Serum polar metabolites across diet and diabetes groups in peripheral and portal blood of cynomolgus macaques

Aged male cynomolgus macaques fell into three groups: healthy animals on chow, animals switched to a high-fat high-sugar diet for about 15 months that became prediabetic, and animals that developed type 2 diabetes on chow without any change of diet. Serum from peripheral blood and from the hepatic portal vein, which drains the gut to the liver, was analysed by targeted positive-ion LC-MS/MS of water-soluble metabolites.

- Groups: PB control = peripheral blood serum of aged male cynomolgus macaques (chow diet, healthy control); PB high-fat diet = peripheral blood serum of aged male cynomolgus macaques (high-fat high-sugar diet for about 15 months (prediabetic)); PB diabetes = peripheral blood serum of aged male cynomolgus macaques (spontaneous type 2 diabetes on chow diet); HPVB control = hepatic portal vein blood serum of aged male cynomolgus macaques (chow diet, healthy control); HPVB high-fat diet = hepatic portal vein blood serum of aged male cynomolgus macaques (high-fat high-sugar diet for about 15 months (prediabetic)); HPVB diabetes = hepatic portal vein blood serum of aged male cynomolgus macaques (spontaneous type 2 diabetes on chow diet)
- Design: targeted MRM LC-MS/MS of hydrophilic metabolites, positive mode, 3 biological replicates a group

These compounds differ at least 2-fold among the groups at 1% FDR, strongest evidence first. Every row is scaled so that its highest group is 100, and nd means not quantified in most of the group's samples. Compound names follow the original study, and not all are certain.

CAR 7:1: PB control = <1, PB high-fat diet = 100, PB diabetes = 27, HPVB control = <1, HPVB high-fat diet = 63, HPVB diabetes = 33; CAR 8:1: PB control = 1, PB high-fat diet = 100, PB diabetes = 9, HPVB control = 1, HPVB high-fat diet = 97, HPVB diabetes = 11; CAR 14:1: PB control = 2, PB high-fat diet = 100, PB diabetes = 14, HPVB control = 2, HPVB high-fat diet = 78, HPVB diabetes = 16; Lumichrome: PB control = 5, PB high-fat diet = 6, PB diabetes = 5, HPVB control = 82, HPVB high-fat diet = 20, HPVB diabetes = 100; CAR 17:1;DC: PB control = 5, PB high-fat diet = 100, PB diabetes = 46, HPVB control = 9, HPVB high-fat diet = 87, HPVB diabetes = 42; MG 22:6: PB control = 10, PB high-fat diet = 15, PB diabetes = 100, HPVB control = 6, HPVB high-fat diet = 8, HPVB diabetes = 64; CAR 15:0;DC: PB control = 8, PB high-fat diet = 80, PB diabetes = 20, HPVB control = 11, HPVB high-fat diet = 100, HPVB diabetes = 22; MG 20:4: PB control = 26, PB high-fat diet = 24, PB diabetes = 100, HPVB control = 14, HPVB high-fat diet = 10, HPVB diabetes = 55; CAR 12:1: PB control = 8, PB high-fat diet = 100, PB diabetes = 66, HPVB control = 10, HPVB high-fat diet = 71, HPVB diabetes = 58; CAR 5:1: PB control = 43, PB high-fat diet = 15, PB diabetes = 84, HPVB control = 52, HPVB high-fat diet = 18, HPVB diabetes = 100; 5-Oxoproline: PB control = 100, PB high-fat diet = 25, PB diabetes = 20, HPVB control = 96, HPVB high-fat diet = 17, HPVB diabetes = 20; CAR 4:0;DC: PB control = 61, PB high-fat diet = 17, PB diabetes = 93, HPVB control = 64, HPVB high-fat diet = 20, HPVB diabetes = 100; Mannitol: PB control = 19, PB high-fat diet = 13, PB diabetes = 54, HPVB control = 24, HPVB high-fat diet = 37, HPVB diabetes = 100; CAR 14:0;OH: PB control = 14, PB high-fat diet = 100, PB diabetes = 39, HPVB control = 17, HPVB high-fat diet = 89, HPVB diabetes = 46; CAR 11:1: PB control = 15, PB high-fat diet = 100, PB diabetes = 37, HPVB control = 12, HPVB high-fat diet = 54, HPVB diabetes = 43; Thymine: PB control = 26, PB high-fat diet = 19, PB diabetes = 29, HPVB control = 86, HPVB high-fat diet = 85, HPVB diabetes = 100; Pipecolic acid: PB control = 100, PB high-fat diet = 81, PB diabetes = 34, HPVB control = 81, HPVB high-fat diet = 89, HPVB diabetes = 31; N-Acetylglutamine: PB control = 28, PB high-fat diet = 77, PB diabetes = 75, HPVB control = 40, HPVB high-fat diet = 100, HPVB diabetes = 75; CAR 2:0: PB control = 38, PB high-fat diet = 62, PB diabetes = 89, HPVB control = 40, HPVB high-fat diet = 59, HPVB diabetes = 100.
Pyrrolidine: PB control = 56, PB high-fat diet = 42, PB diabetes = 100, HPVB control = 54, HPVB high-fat diet = 45, HPVB diabetes = 90; Triiodothyronine: PB control = 76, PB high-fat diet = 100, PB diabetes = 39, HPVB control = 63, HPVB high-fat diet = 82, HPVB diabetes = 35; Carnitine: PB control = 41, PB high-fat diet = 98, PB diabetes = 96, HPVB control = 38, HPVB high-fat diet = 100, HPVB diabetes = 91; LPC 22:6: PB control = 51, PB high-fat diet = 63, PB diabetes = 100, HPVB control = 44, HPVB high-fat diet = 53, HPVB diabetes = 93; MG 16:1: PB control = 82, PB high-fat diet = 100, PB diabetes = 71, HPVB control = 56, HPVB high-fat diet = 50, HPVB diabetes = 50.

Acylcarnitines such as CAR 7:1, CAR 8:1 and CAR 14:1 reach their highest levels in the high-fat high-sugar animals in both peripheral and portal serum, in keeping with heavier fatty-acid traffic into mitochondria. The monoacylglycerols MG 22:6 and MG 20:4 are highest in peripheral serum of the diabetic animals. The diabetic group stayed on chow, so its differences from the diet group reflect both disease and diet.